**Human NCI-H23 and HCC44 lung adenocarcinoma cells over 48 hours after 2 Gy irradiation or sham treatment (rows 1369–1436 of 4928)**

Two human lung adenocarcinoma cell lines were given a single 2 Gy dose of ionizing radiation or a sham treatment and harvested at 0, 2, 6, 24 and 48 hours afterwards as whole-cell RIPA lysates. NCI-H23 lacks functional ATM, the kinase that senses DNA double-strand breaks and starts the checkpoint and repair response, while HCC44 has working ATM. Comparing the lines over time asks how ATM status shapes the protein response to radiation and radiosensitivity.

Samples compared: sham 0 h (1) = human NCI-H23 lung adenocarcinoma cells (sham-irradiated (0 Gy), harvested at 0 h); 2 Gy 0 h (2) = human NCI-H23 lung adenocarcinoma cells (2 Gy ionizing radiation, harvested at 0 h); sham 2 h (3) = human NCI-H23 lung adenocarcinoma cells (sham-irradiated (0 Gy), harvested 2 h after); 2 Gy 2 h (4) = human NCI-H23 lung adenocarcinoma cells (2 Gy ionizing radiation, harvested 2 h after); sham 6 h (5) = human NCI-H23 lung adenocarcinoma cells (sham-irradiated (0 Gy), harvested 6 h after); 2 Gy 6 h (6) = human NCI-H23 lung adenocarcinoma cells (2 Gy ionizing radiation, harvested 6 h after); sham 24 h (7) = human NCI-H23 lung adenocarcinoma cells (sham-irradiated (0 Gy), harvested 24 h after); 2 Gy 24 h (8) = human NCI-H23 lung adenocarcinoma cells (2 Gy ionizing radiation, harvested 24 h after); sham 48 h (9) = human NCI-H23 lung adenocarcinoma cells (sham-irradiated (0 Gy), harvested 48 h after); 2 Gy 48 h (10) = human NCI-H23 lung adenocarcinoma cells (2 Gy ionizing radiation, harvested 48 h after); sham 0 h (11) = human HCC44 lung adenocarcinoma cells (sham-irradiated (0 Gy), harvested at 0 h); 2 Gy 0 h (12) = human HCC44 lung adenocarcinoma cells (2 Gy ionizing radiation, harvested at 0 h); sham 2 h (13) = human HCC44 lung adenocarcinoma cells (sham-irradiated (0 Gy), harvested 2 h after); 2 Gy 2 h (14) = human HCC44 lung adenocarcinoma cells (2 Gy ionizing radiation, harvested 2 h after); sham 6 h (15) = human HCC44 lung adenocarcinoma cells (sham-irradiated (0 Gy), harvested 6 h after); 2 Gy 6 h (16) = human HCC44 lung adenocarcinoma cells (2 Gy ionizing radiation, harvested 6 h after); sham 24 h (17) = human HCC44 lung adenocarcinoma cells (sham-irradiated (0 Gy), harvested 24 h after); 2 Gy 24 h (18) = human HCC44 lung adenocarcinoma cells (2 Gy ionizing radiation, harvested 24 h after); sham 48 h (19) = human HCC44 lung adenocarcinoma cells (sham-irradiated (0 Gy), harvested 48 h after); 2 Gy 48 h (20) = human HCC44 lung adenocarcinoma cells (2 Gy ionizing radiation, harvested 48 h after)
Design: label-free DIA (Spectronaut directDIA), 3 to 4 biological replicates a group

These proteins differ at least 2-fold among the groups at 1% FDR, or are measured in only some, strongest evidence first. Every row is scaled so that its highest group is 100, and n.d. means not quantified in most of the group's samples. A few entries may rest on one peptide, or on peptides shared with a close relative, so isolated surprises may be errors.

| Gene | Protein | sham 0 h (1) | 2 Gy 0 h (2) | sham 2 h (3) | 2 Gy 2 h (4) | sham 6 h (5) | 2 Gy 6 h (6) | sham 24 h (7) | 2 Gy 24 h (8) | sham 48 h (9) | 2 Gy 48 h (10) | sham 0 h (11) | 2 Gy 0 h (12) | sham 2 h (13) | 2 Gy 2 h (14) | sham 6 h (15) | 2 Gy 6 h (16) | sham 24 h (17) | 2 Gy 24 h (18) | sham 48 h (19) | 2 Gy 48 h (20) |
| --- | --- | --- | --- | --- | --- | --- | --- | --- | --- | --- | --- | --- | --- | --- | --- | --- | --- | --- | --- | --- | --- |
| CAND1 | Cullin-associated NEDD8-dissociated protein 1 | 68 | 66 | 83 | 78 | 77 | 87 | 81 | 88 | 100 | 98 | 36 | 33 | 42 | 42 | 42 | 43 | 47 | 41 | 47 | 41 |
| CST3 | Cystatin-C | 29 | 28 | 31 | 28 | 32 | 29 | 30 | 30 | 33 | 43 | 62 | 70 | 59 | 56 | 71 | 70 | 70 | 64 | 100 | 87 |
| TTI2 | TELO2-interacting protein 2 | 68 | 68 | 95 | 79 | 66 | 82 | 82 | 97 | 85 | 100 | 28 | 19 | 30 | 27 | 23 | 33 | 32 | 24 | 35 | 30 |
| CUL3 | Cullin-3 | 72 | 72 | 87 | 86 | 83 | 91 | 86 | 91 | 97 | 100 | 37 | 38 | 47 | 48 | 45 | 49 | 46 | 44 | 45 | 47 |
| ARMT1 | Damage-control phosphatase ARMT1 | 44 | 46 | 68 | 60 | 57 | 64 | 73 | 86 | 85 | 100 | 16 | 23 | 21 | 15 | 22 | 19 | 26 | 19 | 22 | 17 |
| THEM4 | Acyl-coenzyme A thioesterase THEM4 | 94 | 100 | 79 | 80 | 95 | 82 | 82 | 79 | 67 | 67 | 29 | 29 | 30 | 33 | 26 | 30 | 28 | 33 | 29 | 33 |
| TTYH2 | Protein tweety homolog 2 | 42 | 46 | 34 | 30 | 35 | 31 | 32 | 26 | 18 | 17 | 71 | 52 | 52 | 53 | 62 | 75 | 62 | 100 | 98 | 83 |
| GRIPAP1 | GRIP1-associated protein 1 | 63 | 68 | 83 | 71 | 66 | 87 | 93 | 86 | 95 | 100 | 27 | 23 | 34 | 32 | 34 | 31 | 45 | 34 | 44 | 38 |
| OAF | Out at first protein homolog | 34 | 38 | 24 | 34 | 20 | 26 | 27 | 28 | 25 | 29 | 100 | 80 | 70 | 74 | 89 | 85 | 77 | 73 | 76 | 64 |
| SYNJ2 | Synaptojanin-2 | 36 | 36 | 37 | 41 | 35 | 34 | 36 | 38 | 34 | 40 | 84 | 81 | 100 | 81 | 92 | 97 | 86 | 79 | 74 | 71 |
| STRIP1 | Striatin-interacting protein 1 | 83 | 85 | 82 | 92 | 87 | 89 | 85 | 100 | 100 | 98 | 44 | 43 | 43 | 45 | 39 | 42 | 48 | 45 | 46 | 52 |
| DTL | Denticleless E3 ubiquitin protein ligase homolog | 32 | 30 | 41 | 51 | 38 | 42 | 33 | 33 | 25 | 28 | 64 | 62 | 100 | 88 | 86 | 96 | 88 | 79 | 74 | 73 |
| COX18 | Cytochrome c oxidase assembly protein COX18, mitochondrial | 89 | 100 | 54 | 68 | 82 | 66 | 67 | 70 | 85 | 68 | 27 | 23 | 28 | 34 | 26 | 26 | 26 | 32 | 23 | 40 |
| AFTPH | Aftiphilin | 73 | 85 | 100 | 77 | 81 | 85 | 78 | 86 | 94 | 96 | 29 | 28 | 43 | 35 | 34 | 38 | 41 | 33 | 33 | 35 |
| NUP205 | Nuclear pore complex protein Nup205 | 100 | 84 | 85 | 82 | 82 | 80 | 78 | 81 | 78 | 70 | 73 | 72 | 52 | 60 | 69 | 59 | 43 | 53 | 31 | 34 |
| PLEKHA5 | Pleckstrin homology domain-containing family A member 5 | 35 | 39 | 36 | 42 | 41 | 37 | 47 | 49 | 53 | 50 | 89 | 88 | 100 | 79 | 76 | 84 | 80 | 74 | 73 | 78 |
| XAB2 | Pre-mRNA-splicing factor SYF1 | 100 | 69 | 70 | 67 | 69 | 70 | 73 | 72 | 66 | 56 | 39 | 39 | 32 | 34 | 39 | 30 | 38 | 41 | 35 | 34 |
| LGALSL | Galectin-related protein | 44 | 54 | 62 | 51 | 58 | 53 | 63 | 80 | 75 | 100 | 13 | n.d. | n.d. | 20 | n.d. | 15 | n.d. | 13 | 7 | n.d. |
| RMDN2 | Regulator of microtubule dynamics protein 2 | 39 | 37 | 31 | 37 | 37 | 32 | 34 | 30 | 28 | 25 | 92 | 93 | 84 | 81 | 83 | 91 | 73 | 98 | 66 | 100 |
| VPS36 | Vacuolar protein-sorting-associated protein 36 | 84 | 89 | 82 | 87 | 94 | 97 | 93 | 100 | 99 | 96 | 43 | 42 | 47 | 43 | 42 | 44 | 53 | 44 | 46 | 47 |
| USP30 | Ubiquitin carboxyl-terminal hydrolase 30 | 100 | 95 | 59 | 73 | 92 | 77 | 87 | 91 | 91 | 72 | 34 | 25 | 32 | 35 | 26 | 28 | 34 | 36 | 42 | 43 |
| PDCD10 | Programmed cell death protein 10 | 29 | 39 | 34 | 37 | 32 | 36 | 31 | 30 | 30 | 36 | 76 | 66 | 73 | 71 | 80 | 78 | 91 | 67 | 100 | 79 |
| RTN2 | Reticulon-2 | 63 | 72 | 59 | 46 | 46 | 56 | 57 | 61 | 100 | 95 | 21 | 22 | 22 | 21 | 19 | 20 | 24 | 25 | 35 | 35 |
| COMT | Catechol O-methyltransferase | 39 | 36 | 35 | 34 | 37 | 36 | 33 | 35 | 38 | 33 | 91 | 87 | 79 | 74 | 80 | 83 | 76 | 85 | 82 | 100 |
| P3H4 | Endoplasmic reticulum protein SC65 | 46 | 38 | 37 | 41 | 45 | 37 | 39 | 40 | 35 | 37 | 100 | 83 | 88 | 84 | 88 | 92 | 83 | 93 | 89 | 93 |
| DPP3 | Dipeptidyl peptidase 3 | 58 | 59 | 80 | 77 | 66 | 86 | 86 | 98 | 100 | 93 | 29 | 30 | 26 | 26 | 28 | 28 | 41 | 26 | 32 | 23 |
| CHPF | Chondroitin sulfate synthase 2 | 45 | 35 | 27 | 36 | 34 | 30 | 24 | 31 | 25 | 29 | 100 | 90 | 93 | 86 | 79 | 88 | 56 | 61 | 47 | 66 |
| THBS4 | Thrombospondin-4 | 23 | 33 | 22 | 27 | 29 | 31 | 23 | 19 | 8 | 14 | 100 | 64 | 65 | 48 | 61 | 52 | 29 | 51 | 22 | 24 |
| PSMD10 | 26S proteasome non-ATPase regulatory subunit 10 | 59 | 66 | 91 | 78 | 63 | 86 | 71 | 93 | 88 | 100 | 33 | 33 | 32 | 31 | 30 | 29 | 47 | 31 | 42 | 24 |
| KPNA4 | Importin subunit alpha-3 | 80 | 72 | 92 | 98 | 77 | 89 | 97 | 98 | 99 | 100 | 41 | 43 | 46 | 47 | 46 | 42 | 43 | 42 | 34 | 39 |
| PRUNE1 | Exopolyphosphatase PRUNE1 | 50 | 52 | 59 | 61 | 57 | 68 | 65 | 90 | 86 | 100 | 25 | 16 | 28 | 18 | 29 | 24 | 31 | 31 | 24 | 26 |
| WWP2 | NEDD4-like E3 ubiquitin-protein ligase WWP2 | 41 | 37 | 30 | 34 | 40 | 30 | 33 | 32 | 26 | 21 | 77 | 100 | 65 | 78 | 86 | 76 | 69 | 81 | 69 | 78 |
| VAC14 | Protein VAC14 homolog | 38 | 38 | 49 | 46 | 43 | 47 | 44 | 48 | 62 | 60 | 78 | 74 | 96 | 78 | 87 | 96 | 96 | 88 | 100 | 97 |
| EPN1 | Epsin-1 | 28 | 38 | 33 | 32 | 34 | 34 | 37 | 32 | 28 | 32 | 50 | 57 | 59 | 69 | 72 | 66 | 89 | 78 | 100 | 72 |
| NETO2 | Neuropilin and tolloid-like protein 2 | 29 | 26 | 18 | 27 | 18 | 19 | 27 | 23 | 15 | n.d. | 100 | 64 | 81 | 73 | 91 | 96 | 84 | 100 | 67 | 69 |
| ETFRF1 | Electron transfer flavoprotein regulatory factor 1 | 97 | 100 | 90 | 71 | 88 | 88 | 94 | 83 | 95 | 79 | 24 | 34 | 26 | 37 | 33 | 28 | 32 | 41 | 65 | 37 |
| NUP43 | Nucleoporin Nup43 | 100 | 64 | 72 | 63 | 63 | 63 | 74 | 71 | 64 | 60 | 40 | 46 | 34 | 36 | 44 | 36 | 33 | 40 | 27 | 27 |
| MBOAT7 | Membrane-bound acylglycerophosphatidylinositol O-acyltransferase MBOAT7 | 38 | 37 | 31 | 35 | 39 | 38 | 32 | 35 | 42 | 34 | 84 | 82 | 79 | 79 | 83 | 84 | 74 | 84 | 84 | 100 |
| STT3A | Dolichyl-diphosphooligosaccharide--protein glycosyltransferase subunit STT3A | 50 | 50 | 40 | 42 | 48 | 43 | 36 | 37 | 39 | 35 | 93 | 91 | 83 | 80 | 78 | 86 | 77 | 81 | 82 | 100 |
| MTPN | Myotrophin | 63 | 72 | 93 | 78 | 61 | 93 | 86 | 89 | 100 | 94 | 23 | 19 | 22 | 27 | 26 | 21 | 36 | 23 | 35 | 21 |
| SLC27A1 | Long-chain fatty acid transport protein 1 | 52 | 57 | 36 | 44 | 57 | 45 | 53 | 60 | 100 | 100 | 39 | 21 | 24 | 29 | 32 | 24 | 17 | 23 | 30 | 25 |
| UBXN8 | UBX domain-containing protein 8 | 94 | 96 | 77 | 83 | 100 | 74 | 44 | 49 | 22 | 42 | 51 | 63 | 60 | 59 | 51 | 60 | 32 | 37 | 39 | 33 |
| SELENOI | Ethanolaminephosphotransferase 1 | 37 | 36 | 32 | 39 | 40 | 37 | 27 | 28 | 22 | 30 | 94 | 100 | 80 | 78 | 71 | 80 | 71 | 68 | 61 | 84 |
| ILKAP | Integrin-linked kinase-associated serine/threonine phosphatase 2C | 84 | 80 | 100 | 97 | 95 | 100 | 94 | 100 | 89 | 99 | 40 | 39 | 47 | 50 | 43 | 48 | 37 | 41 | 42 | 41 |
| CTSD | Cathepsin D | 60 | 66 | 56 | 54 | 54 | 52 | 37 | 39 | 33 | 35 | 100 | 98 | 73 | 77 | 89 | 79 | 83 | 84 | 99 | 100 |
| FAM83H | Protein FAM83H | 91 | 87 | 90 | 100 | 96 | 87 | 86 | 95 | 93 | 80 | 30 | 33 | 39 | 39 | 38 | 38 | 37 | 35 | 36 | 34 |
| MTG1 | Mitochondrial ribosome-associated GTPase 1 | 61 | 59 | 41 | 53 | 56 | 47 | 43 | 43 | 34 | 28 | 96 | 89 | 80 | 79 | 77 | 82 | 75 | 92 | 77 | 100 |
| CSTF2T | Cleavage stimulation factor subunit 2 tau variant | 55 | 41 | 60 | 38 | 34 | 41 | 53 | 38 | 24 | 24 | 84 | 93 | 72 | 75 | 100 | 83 | 86 | 91 | 99 | 77 |
| AUH | Methylglutaconyl-CoA hydratase, mitochondrial | 100 | 88 | 63 | 69 | 75 | 64 | 67 | 70 | 77 | 80 | 36 | 30 | 30 | 35 | 32 | 35 | 37 | 41 | 47 | 47 |
| ZNF318 | Zinc finger protein 318 | 91 | 89 | 78 | 57 | 78 | 64 | 89 | 81 | 100 | 76 | 35 | 38 | 27 | 30 | 35 | 31 | 38 | 44 | 53 | 50 |
| ALDH6A1 | Methylmalonate-semialdehyde/malonate-semialdehyde dehydrogenase [acylating], mitochondrial | 30 | 26 | 20 | 23 | 22 | 23 | 25 | 26 | 46 | 32 | 52 | 52 | 45 | 48 | 47 | 45 | 59 | 64 | 82 | 100 |
| TSSK4 | Testis-specific serine/threonine-protein kinase 4 | 35 | 54 | 32 | 35 | 27 | 45 | 18 | 13 | 7 | 11 | 84 | 100 | 64 | 50 | 70 | 58 | 24 | 25 | 16 | 11 |
| ELMO2 | Engulfment and cell motility protein 2 | 89 | 93 | 92 | 89 | 93 | 95 | 93 | 100 | 90 | 96 | 39 | 40 | 44 | 36 | 38 | 36 | 31 | 34 | 34 | 38 |
| PRXL2A | Peroxiredoxin-like 2A | 34 | 38 | 30 | 31 | 35 | 33 | 33 | 33 | 45 | 41 | 73 | 72 | 72 | 65 | 67 | 75 | 70 | 78 | 88 | 100 |
| GABARAP | Gamma-aminobutyric acid receptor-associated protein | 64 | 77 | 62 | 64 | 59 | 75 | 66 | 78 | 89 | 100 | 32 | 32 | 26 | 30 | 28 | 27 | 39 | 41 | 32 | 32 |
| ADPGK | ADP-dependent glucokinase | 44 | 42 | 35 | 37 | 40 | 39 | 32 | 33 | 34 | 34 | 100 | 90 | 87 | 84 | 82 | 87 | 73 | 82 | 76 | 85 |
| ZNF384 | Zinc finger protein 384 | 100 | 56 | 53 | 43 | 54 | 44 | 39 | 47 | 51 | 36 | 21 | 27 | 17 | 11 | 14 | 12 | 14 | 19 | 10 | 10 |
| TAP2 | ABC-type antigen peptide transporter | 100 | 100 | 79 | 88 | 95 | 84 | 67 | 69 | 66 | 65 | 50 | 49 | 44 | 50 | 42 | 42 | 34 | 38 | 37 | 44 |
| TMEM9 | Proton-transporting V-type ATPase complex assembly regulator TMEM9 | 32 | 36 | 35 | 28 | 46 | 38 | 37 | 32 | 36 | 34 | 82 | 92 | 62 | 55 | 82 | 78 | 83 | 79 | 100 | 83 |
| PLTP | Phospholipid transfer protein | 84 | 100 | 93 | 72 | 91 | 98 | 70 | 76 | 52 | 83 | 42 | 29 | 23 | 38 | 43 | 37 | 29 | 30 | 39 | 39 |
| ISG15 | Ubiquitin-like protein ISG15 | 31 | 34 | 41 | 48 | 41 | 46 | 46 | 43 | 40 | 45 | 84 | 76 | 71 | 63 | 75 | 78 | 97 | 71 | 100 | 91 |
| C2CD2L | Phospholipid transfer protein C2CD2L | 45 | 37 | 35 | 31 | 33 | 32 | 33 | 35 | 41 | 40 | 97 | 95 | 89 | 89 | 87 | 93 | 83 | 97 | 100 | 90 |
| PDK1 | [Pyruvate dehydrogenase (acetyl-transferring)] kinase isozyme 1, mitochondrial | 100 | 93 | 58 | 70 | 86 | 76 | 71 | 76 | 67 | 64 | 35 | 28 | 32 | 35 | 32 | 32 | 36 | 38 | 41 | 51 |
| FRG1 | Protein FRG1 | 35 | 25 | 28 | 36 | 30 | 28 | 35 | 35 | 36 | 37 | 80 | 80 | 100 | 85 | 81 | 87 | 77 | 72 | 63 | 69 |
| STX10 | Syntaxin-10 | 85 | 100 | 90 | 68 | 77 | 80 | 89 | 71 | 80 | 97 | 31 | 31 | 27 | 31 | 30 | 28 | 35 | 30 | 51 | 39 |
| ADH6 | Alcohol dehydrogenase 6 | 43 | 54 | 82 | 53 | 47 | 69 | 70 | 83 | 74 | 100 | n.d. | n.d. | n.d. | 7 | n.d. | n.d. | 12 | n.d. | n.d. | 9 |
| RP2 | Protein XRP2 | 44 | 44 | 32 | 41 | 44 | 40 | 34 | 37 | 37 | 40 | 86 | 93 | 71 | 79 | 80 | 78 | 80 | 84 | 92 | 100 |
| ARHGAP19 | Rho GTPase-activating protein 19 | 49 | 51 | 74 | 85 | 76 | 79 | 89 | 100 | 90 | 84 | 24 | 18 | 38 | 38 | 31 | 39 | 19 | 28 | 25 | 20 |